Title: Phosphorylation sites in human 59M ovarian cancer cells after CT45 or PP4C knockdown, with or without carboplatin (1 to 81 of 1296)

59M is a human ovarian cancer cell line that naturally expresses cancer/testis antigen 45 (CT45), a protein normally restricted to germ cells that is associated with longer disease-free survival after platinum chemotherapy. Cells were given control siRNA, siRNA against CT45, or siRNA against PP4C, the catalytic subunit of protein phosphatase 4, and were left untreated or exposed to carboplatin. PP4 is known to dephosphorylate DNA damage response proteins, and CT45 binds the PP4 complex, so the knockdowns test how each shapes phosphorylation during platinum-induced DNA damage.

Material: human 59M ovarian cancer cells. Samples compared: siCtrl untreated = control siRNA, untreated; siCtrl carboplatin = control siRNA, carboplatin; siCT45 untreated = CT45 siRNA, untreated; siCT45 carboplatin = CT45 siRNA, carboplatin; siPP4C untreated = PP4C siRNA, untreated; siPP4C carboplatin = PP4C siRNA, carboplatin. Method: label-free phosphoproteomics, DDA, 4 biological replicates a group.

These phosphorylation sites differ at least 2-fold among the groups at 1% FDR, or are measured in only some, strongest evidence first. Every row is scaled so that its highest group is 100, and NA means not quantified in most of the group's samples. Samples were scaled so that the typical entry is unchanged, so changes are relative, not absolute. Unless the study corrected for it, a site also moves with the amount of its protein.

SLC39A7 S275 and/or S276 (Zinc transporter SLC39A7) [Q92504]: siCtrl untreated = 39, siCtrl carboplatin = <1, siCT45 untreated = 100, siCT45 carboplatin = <1, siPP4C untreated = <1, siPP4C carboplatin = <1; HNRNPU S3 (Heterogeneous nuclear ribonucleoprotein U) [Q00839]: siCtrl untreated = <1, siCtrl carboplatin = NA, siCT45 untreated = 2, siCT45 carboplatin = 100, siPP4C untreated = 1, siPP4C carboplatin = 90; MECP2 S360 (Methyl-CpG-binding protein 2) [P51608]: siCtrl untreated = 100, siCtrl carboplatin = 6, siCT45 untreated = 16, siCT45 carboplatin = 1, siPP4C untreated = 2, siPP4C carboplatin = 2; NCOA5 S126 (Nuclear receptor coactivator 5) [Q9HCD5]: siCtrl untreated = 71, siCtrl carboplatin = 34, siCT45 untreated = 100, siCT45 carboplatin = 2, siPP4C untreated = 24, siPP4C carboplatin = 14; SRRM1 S705 (Serine/arginine repetitive matrix protein 1) [Q8IYB3]: siCtrl untreated = 64, siCtrl carboplatin = 8, siCT45 untreated = 100, siCT45 carboplatin = 12, siPP4C untreated = 6, siPP4C carboplatin = 9; CT45A1/CT45A10 S24 (Cancer/testis antigen family 45 member A1) [Q5HYN5]: siCtrl untreated = 85, siCtrl carboplatin = NA, siCT45 untreated = 7, siCT45 carboplatin = 7, siPP4C untreated = 100, siPP4C carboplatin = 87; SRRM2 S2030 (Serine/arginine repetitive matrix protein 2) [Q9UQ35]: siCtrl untreated = 27, siCtrl carboplatin = NA, siCT45 untreated = 100, siCT45 carboplatin = NA, siPP4C untreated = NA, siPP4C carboplatin = <1; MAGI3 S1255 and/or S1257 (Membrane-associated guanylate kinase, WW and PDZ domain-containing protein 3) [Q5TCQ9]: siCtrl untreated = 100, siCtrl carboplatin = 7, siCT45 untreated = NA, siCT45 carboplatin = 10, siPP4C untreated = 11, siPP4C carboplatin = 8; HDGFL2 S230 (Hepatoma-derived growth factor-related protein 2) [Q7Z4V5]: siCtrl untreated = 92, siCtrl carboplatin = 59, siCT45 untreated = 100, siCT45 carboplatin = 3, siPP4C untreated = 6, siPP4C carboplatin = 26; NPM1 S217 (Nucleophosmin) [P06748]: siCtrl untreated = 22, siCtrl carboplatin = 36, siCT45 untreated = 59, siCT45 carboplatin = <1, siPP4C untreated = 100, siPP4C carboplatin = 28; CEP170 S488 (Centrosomal protein of 170 kDa) [Q5SW79]: siCtrl untreated = 100, siCtrl carboplatin = NA, siCT45 untreated = 85, siCT45 carboplatin = NA, siPP4C untreated = NA, siPP4C carboplatin = 3; PAM S946 (Peptidyl-glycine alpha-amidating monooxygenase) [P19021]: siCtrl untreated = 100, siCtrl carboplatin = 15, siCT45 untreated = 79, siCT45 carboplatin = 20, siPP4C untreated = 11, siPP4C carboplatin = 13; SRRM1 S707 (Serine/arginine repetitive matrix protein 1) [Q8IYB3]: siCtrl untreated = 65, siCtrl carboplatin = 8, siCT45 untreated = 100, siCT45 carboplatin = 12, siPP4C untreated = 6, siPP4C carboplatin = NA; PBDC1 S181 (Protein PBDC1) [Q9BVG4]: siCtrl untreated = 100, siCtrl carboplatin = 2, siCT45 untreated = 69, siCT45 carboplatin = NA, siPP4C untreated = NA, siPP4C carboplatin = NA; ING4 S150 (Inhibitor of growth protein 4) [Q9UNL4]: siCtrl untreated = 100, siCtrl carboplatin = 8, siCT45 untreated = 32, siCT45 carboplatin = 4, siPP4C untreated = 5, siPP4C carboplatin = 4; MAP2 S1786 and/or S1787 and/or S1790 (Microtubule-associated protein 2) [P11137]: siCtrl untreated = 81, siCtrl carboplatin = 100, siCT45 untreated = 89, siCT45 carboplatin = 80, siPP4C untreated = 16, siPP4C carboplatin = 14; HNRNPUL2 S185 (Heterogeneous nuclear ribonucleoprotein U-like protein 2) [Q1KMD3]: siCtrl untreated = 100, siCtrl carboplatin = NA, siCT45 untreated = 53, siCT45 carboplatin = 5, siPP4C untreated = 30, siPP4C carboplatin = 7; SRRM1 S743 (Serine/arginine repetitive matrix protein 1) [Q8IYB3]: siCtrl untreated = 18, siCtrl carboplatin = 32, siCT45 untreated = 95, siCT45 carboplatin = 100, siPP4C untreated = 90, siPP4C carboplatin = 83; MECP2 S357 (Methyl-CpG-binding protein 2) [P51608]: siCtrl untreated = 100, siCtrl carboplatin = 27, siCT45 untreated = 75, siCT45 carboplatin = 5, siPP4C untreated = 4, siPP4C carboplatin = 4; HDGFL2 S232 and/or S234 (Hepatoma-derived growth factor-related protein 2) [Q7Z4V5]: siCtrl untreated = 92, siCtrl carboplatin = 59, siCT45 untreated = 100, siCT45 carboplatin = 4, siPP4C untreated = 6, siPP4C carboplatin = 26; HMGA1 T53 (High mobility group protein HMG-I/HMG-Y) [P17096]: siCtrl untreated = 5, siCtrl carboplatin = 43, siCT45 untreated = 42, siCT45 carboplatin = 81, siPP4C untreated = 51, siPP4C carboplatin = 100; MAGI1 S741 (Membrane-associated guanylate kinase, WW and PDZ domain-containing protein 1) [Q96QZ7]: siCtrl untreated = 100, siCtrl carboplatin = NA, siCT45 untreated = NA, siCT45 carboplatin = <1, siPP4C untreated = 8, siPP4C carboplatin = 11; NEFH S532 (Neurofilament heavy polypeptide) [P12036]: siCtrl untreated = 41, siCtrl carboplatin = 43, siCT45 untreated = 10, siCT45 carboplatin = 21, siPP4C untreated = 98, siPP4C carboplatin = 100; HDGF S132 (Hepatoma-derived growth factor) [P51858]: siCtrl untreated = 19, siCtrl carboplatin = 9, siCT45 untreated = 100, siCT45 carboplatin = 6, siPP4C untreated = 7, siPP4C carboplatin = 8.
RAD51AP1 S120 (RAD51-associated protein 1) [Q96B01]: siCtrl untreated = 16, siCtrl carboplatin = 37, siCT45 untreated = 17, siCT45 carboplatin = 40, siPP4C untreated = 30, siPP4C carboplatin = 100; MAP2 S1782 (Microtubule-associated protein 2) [P11137]: siCtrl untreated = 81, siCtrl carboplatin = 100, siCT45 untreated = 89, siCT45 carboplatin = 80, siPP4C untreated = 16, siPP4C carboplatin = 14; CTNND1 T916 (Catenin delta-1) [O60716]: siCtrl untreated = 3, siCtrl carboplatin = 100, siCT45 untreated = 4, siCT45 carboplatin = 55, siPP4C untreated = 61, siPP4C carboplatin = 56; RRP1B S732 (Ribosomal RNA processing protein 1 homolog B) [Q14684]: siCtrl untreated = 79, siCtrl carboplatin = 12, siCT45 untreated = 100, siCT45 carboplatin = 80, siPP4C untreated = 8, siPP4C carboplatin = 6; TNIK S680 (TRAF2 and NCK-interacting protein kinase) [Q9UKE5]: siCtrl untreated = 100, siCtrl carboplatin = 89, siCT45 untreated = 68, siCT45 carboplatin = NA, siPP4C untreated = 61, siPP4C carboplatin = 10; SLTM S590 (SAFB-like transcription modulator) [Q9NWH9]: siCtrl untreated = NA, siCtrl carboplatin = 5, siCT45 untreated = 100, siCT45 carboplatin = NA, siPP4C untreated = NA, siPP4C carboplatin = NA; SMC1A S360 (Structural maintenance of chromosomes protein 1A) [Q14683]: siCtrl untreated = 19, siCtrl carboplatin = 56, siCT45 untreated = 16, siCT45 carboplatin = 100, siPP4C untreated = 50, siPP4C carboplatin = 95; STMN1 S25 (Stathmin) [P16949]: siCtrl untreated = 83, siCtrl carboplatin = 86, siCT45 untreated = 98, siCT45 carboplatin = 2, siPP4C untreated = 100, siPP4C carboplatin = 80; HMGA1 S44 (High mobility group protein HMG-I/HMG-Y) [P17096]: siCtrl untreated = 19, siCtrl carboplatin = 55, siCT45 untreated = 34, siCT45 carboplatin = 75, siPP4C untreated = 57, siPP4C carboplatin = 100; AKAP12 S698 (A-kinase anchor protein 12) [Q02952]: siCtrl untreated = 64, siCtrl carboplatin = 5, siCT45 untreated = 100, siCT45 carboplatin = 4, siPP4C untreated = 4, siPP4C carboplatin = 7; MROH9 T380 and/or T382 (Maestro heat-like repeat-containing protein family member 9) [Q5TGP6]: siCtrl untreated = 97, siCtrl carboplatin = NA, siCT45 untreated = 100, siCT45 carboplatin = 2, siPP4C untreated = NA, siPP4C carboplatin = NA; LIMA1 S490 (LIM domain and actin-binding protein 1) [Q9UHB6]: siCtrl untreated = 100, siCtrl carboplatin = 1, siCT45 untreated = 2, siCT45 carboplatin = NA, siPP4C untreated = 2, siPP4C carboplatin = 3; SRRM2 S1762 and/or S1764 (Serine/arginine repetitive matrix protein 2) [Q9UQ35]: siCtrl untreated = 2, siCtrl carboplatin = 33, siCT45 untreated = 8, siCT45 carboplatin = 100, siPP4C untreated = 43, siPP4C carboplatin = 67; SQSTM1 T269 (Sequestosome-1) [Q13501]: siCtrl untreated = 35, siCtrl carboplatin = 28, siCT45 untreated = 100, siCT45 carboplatin = 70, siPP4C untreated = 33, siPP4C carboplatin = 26; SRRM2 S1902 (Serine/arginine repetitive matrix protein 2) [Q9UQ35]: siCtrl untreated = 47, siCtrl carboplatin = 30, siCT45 untreated = 100, siCT45 carboplatin = 7, siPP4C untreated = 44, siPP4C carboplatin = 24; ANKRD54 S63 (Ankyrin repeat domain-containing protein 54) [Q6NXT1]: siCtrl untreated = 89, siCtrl carboplatin = 9, siCT45 untreated = 100, siCT45 carboplatin = 32, siPP4C untreated = 58, siPP4C carboplatin = 69; PEX14 S274 (Peroxisomal membrane protein PEX14) [O75381]: siCtrl untreated = 73, siCtrl carboplatin = 63, siCT45 untreated = NA, siCT45 carboplatin = 100, siPP4C untreated = 98, siPP4C carboplatin = 10; ARHGAP12 S165 (Rho GTPase-activating protein 12) [Q8IWW6]: siCtrl untreated = NA, siCtrl carboplatin = 89, siCT45 untreated = 7, siCT45 carboplatin = 52, siPP4C untreated = 100, siPP4C carboplatin = 99; CCDC86 S47 (Coiled-coil domain-containing protein 86) [Q9H6F5]: siCtrl untreated = 78, siCtrl carboplatin = 82, siCT45 untreated = 5, siCT45 carboplatin = 79, siPP4C untreated = 100, siPP4C carboplatin = 77; LEO1 S179 (RNA polymerase-associated protein LEO1) [Q8WVC0]: siCtrl untreated = 100, siCtrl carboplatin = NA, siCT45 untreated = 65, siCT45 carboplatin = 5, siPP4C untreated = 9, siPP4C carboplatin = 7; AKAP12 S696 (A-kinase anchor protein 12) [Q02952]: siCtrl untreated = 100, siCtrl carboplatin = 15, siCT45 untreated = 97, siCT45 carboplatin = 6, siPP4C untreated = 8, siPP4C carboplatin = 16; KTN1 S77 (Kinectin) [Q86UP2]: siCtrl untreated = 6, siCtrl carboplatin = 100, siCT45 untreated = 12, siCT45 carboplatin = NA, siPP4C untreated = NA, siPP4C carboplatin = NA; CAVIN1 S365 (Caveolae-associated protein 1) [Q6NZI2]: siCtrl untreated = 39, siCtrl carboplatin = 63, siCT45 untreated = 14, siCT45 carboplatin = 100, siPP4C untreated = 38, siPP4C carboplatin = 82; EPN2 S182 (Epsin-2) [O95208]: siCtrl untreated = 100, siCtrl carboplatin = 6, siCT45 untreated = 86, siCT45 carboplatin = 10, siPP4C untreated = 16, siPP4C carboplatin = 19.
MATR3 S766 (Matrin-3) [P43243]: siCtrl untreated = 100, siCtrl carboplatin = 59, siCT45 untreated = 84, siCT45 carboplatin = 8, siPP4C untreated = 66, siPP4C carboplatin = 19; CD2AP S458 (CD2-associated protein) [Q9Y5K6]: siCtrl untreated = 86, siCtrl carboplatin = 87, siCT45 untreated = 25, siCT45 carboplatin = 33, siPP4C untreated = 100, siPP4C carboplatin = 80; TOPBP1 S888 (DNA topoisomerase 2-binding protein 1) [Q92547]: siCtrl untreated = 14, siCtrl carboplatin = 44, siCT45 untreated = 18, siCT45 carboplatin = 42, siPP4C untreated = 26, siPP4C carboplatin = 100; MMTAG2 S220 (Multiple myeloma tumor-associated protein 2) [Q9BU76]: siCtrl untreated = 19, siCtrl carboplatin = 37, siCT45 untreated = 100, siCT45 carboplatin = 20, siPP4C untreated = 5, siPP4C carboplatin = 31; MAGED2 S265 (Melanoma-associated antigen D2) [Q9UNF1]: siCtrl untreated = 24, siCtrl carboplatin = 67, siCT45 untreated = 28, siCT45 carboplatin = 100, siPP4C untreated = 37, siPP4C carboplatin = 88; FTH1 S179 (Ferritin heavy chain) [P02794]: siCtrl untreated = 100, siCtrl carboplatin = 61, siCT45 untreated = 51, siCT45 carboplatin = 22, siPP4C untreated = 63, siPP4C carboplatin = 37; THRAP3 S535 (Thyroid hormone receptor-associated protein 3) [Q9Y2W1]: siCtrl untreated = 86, siCtrl carboplatin = 100, siCT45 untreated = 96, siCT45 carboplatin = 6, siPP4C untreated = 15, siPP4C carboplatin = 13; EML4 T897 (Echinoderm microtubule-associated protein-like 4) [Q9HC35]: siCtrl untreated = 29, siCtrl carboplatin = 27, siCT45 untreated = 100, siCT45 carboplatin = 96, siPP4C untreated = 51, siPP4C carboplatin = 59; GPR39 S384 (G-protein coupled receptor 39) [O43194]: siCtrl untreated = 23, siCtrl carboplatin = 92, siCT45 untreated = 18, siCT45 carboplatin = 64, siPP4C untreated = 100, siPP4C carboplatin = 91; TRIM2 S456 and/or S459 (Tripartite motif-containing protein 2) [Q9C040]: siCtrl untreated = 70, siCtrl carboplatin = 100, siCT45 untreated = 37, siCT45 carboplatin = 42, siPP4C untreated = 14, siPP4C carboplatin = 15; TBC1D10B S658 (TBC1 domain family member 10B) [Q4KMP7]: siCtrl untreated = 91, siCtrl carboplatin = 100, siCT45 untreated = 17, siCT45 carboplatin = 47, siPP4C untreated = 96, siPP4C carboplatin = 91; ETV6 T18 and/or S22 (Transcription factor ETV6) [P41212]: siCtrl untreated = 96, siCtrl carboplatin = 100, siCT45 untreated = 11, siCT45 carboplatin = 72, siPP4C untreated = 65, siPP4C carboplatin = 92; TBC1D10B T148 (TBC1 domain family member 10B) [Q4KMP7]: siCtrl untreated = 86, siCtrl carboplatin = 72, siCT45 untreated = 41, siCT45 carboplatin = 31, siPP4C untreated = 94, siPP4C carboplatin = 100; EML4 T899 (Echinoderm microtubule-associated protein-like 4) [Q9HC35]: siCtrl untreated = 29, siCtrl carboplatin = 27, siCT45 untreated = 100, siCT45 carboplatin = 96, siPP4C untreated = 51, siPP4C carboplatin = 59; TMF1 S344 (TATA element modulatory factor) [P82094]: siCtrl untreated = 22, siCtrl carboplatin = 87, siCT45 untreated = 96, siCT45 carboplatin = 92, siPP4C untreated = 100, siPP4C carboplatin = 73; AHNAK S210 (Neuroblast differentiation-associated protein AHNAK) [Q09666]: siCtrl untreated = 39, siCtrl carboplatin = 45, siCT45 untreated = 69, siCT45 carboplatin = NA, siPP4C untreated = 8, siPP4C carboplatin = 100; HSPA8 S254 (Heat shock cognate 71 kDa protein) [P11142]: siCtrl untreated = 95, siCtrl carboplatin = 100, siCT45 untreated = 45, siCT45 carboplatin = 6, siPP4C untreated = 55, siPP4C carboplatin = NA; RAD18 S471 (E3 ubiquitin-protein ligase RAD18) [Q9NS91]: siCtrl untreated = 100, siCtrl carboplatin = NA, siCT45 untreated = 65, siCT45 carboplatin = NA, siPP4C untreated = 8, siPP4C carboplatin = 85; FILIP1L S1049 (Filamin A-interacting protein 1-like) [Q4L180]: siCtrl untreated = 27, siCtrl carboplatin = 27, siCT45 untreated = 100, siCT45 carboplatin = 87, siPP4C untreated = 31, siPP4C carboplatin = 29; H3C1 S29 (Histone H3.1) [P68431]: siCtrl untreated = 100, siCtrl carboplatin = 35, siCT45 untreated = 41, siCT45 carboplatin = 18, siPP4C untreated = 61, siPP4C carboplatin = 19; FAM118B S9 (Protein FAM118B) [Q9BPY3]: siCtrl untreated = 27, siCtrl carboplatin = 44, siCT45 untreated = 25, siCT45 carboplatin = 80, siPP4C untreated = 41, siPP4C carboplatin = 100; CDC20 S51 (Cell division cycle protein 20 homolog) [Q12834]: siCtrl untreated = 49, siCtrl carboplatin = 5, siCT45 untreated = 69, siCT45 carboplatin = 11, siPP4C untreated = 100, siPP4C carboplatin = 12; SRRM1 S645 (Serine/arginine repetitive matrix protein 1) [Q8IYB3]: siCtrl untreated = 100, siCtrl carboplatin = 29, siCT45 untreated = NA, siCT45 carboplatin = 11, siPP4C untreated = 18, siPP4C carboplatin = 11; BAIAP2 S325 (BAR/IMD domain-containing adapter protein 2) [Q9UQB8]: siCtrl untreated = 100, siCtrl carboplatin = 64, siCT45 untreated = 15, siCT45 carboplatin = 52, siPP4C untreated = 76, siPP4C carboplatin = 69.
KANK2 S171 (KN motif and ankyrin repeat domain-containing protein 2) [Q63ZY3]: siCtrl untreated = 92, siCtrl carboplatin = 73, siCT45 untreated = 37, siCT45 carboplatin = 100, siPP4C untreated = 6, siPP4C carboplatin = 75; TRIM2 S443 (Tripartite motif-containing protein 2) [Q9C040]: siCtrl untreated = NA, siCtrl carboplatin = 100, siCT45 untreated = NA, siCT45 carboplatin = NA, siPP4C untreated = 5, siPP4C carboplatin = NA; TSEN34 S136 (tRNA-splicing endonuclease subunit Sen34) [Q9BSV6]: siCtrl untreated = 24, siCtrl carboplatin = 73, siCT45 untreated = 37, siCT45 carboplatin = 57, siPP4C untreated = 50, siPP4C carboplatin = 100; RSRC2 S216 and/or S218 and/or T220 (Arginine/serine-rich coiled-coil protein 2) [Q7L4I2]: siCtrl untreated = 17, siCtrl carboplatin = 100, siCT45 untreated = 30, siCT45 carboplatin = 26, siPP4C untreated = 33, siPP4C carboplatin = 27; ARHGAP1 S50 (Rho GTPase-activating protein 1) [Q07960]: siCtrl untreated = 24, siCtrl carboplatin = 16, siCT45 untreated = 100, siCT45 carboplatin = 53, siPP4C untreated = 72, siPP4C carboplatin = 90; NCAPD3 S728 (Condensin-2 complex subunit D3) [P42695]: siCtrl untreated = 100, siCtrl carboplatin = 93, siCT45 untreated = 35, siCT45 carboplatin = 26, siPP4C untreated = 46, siPP4C carboplatin = 38; HMGN1 S21 and/or S25 (Non-histone chromosomal protein HMG-14) [P05114]: siCtrl untreated = 34, siCtrl carboplatin = 100, siCT45 untreated = 19, siCT45 carboplatin = 50, siPP4C untreated = 99, siPP4C carboplatin = 97; MAPRE2 S223 (Microtubule-associated protein RP/EB family member 2) [Q15555]: siCtrl untreated = 100, siCtrl carboplatin = 18, siCT45 untreated = 96, siCT45 carboplatin = NA, siPP4C untreated = 25, siPP4C carboplatin = 20; FNDC3A S203 (Fibronectin type-III domain-containing protein 3A) [Q9Y2H6]: siCtrl untreated = 18, siCtrl carboplatin = 35, siCT45 untreated = 91, siCT45 carboplatin = 100, siPP4C untreated = 73, siPP4C carboplatin = 55.

The CT45 serine 24 site is strong in control and PP4C-knockdown cells but falls to a few percent of its peak in both CT45-knockdown groups, as expected if the siRNA worked; the site was not detected in carboplatin-treated control cells. Many of the most variable sites sit on nuclear RNA-processing and chromatin proteins, including the splicing factors SRRM1 and SRRM2, MECP2, HDGFL2 and HNRNPU.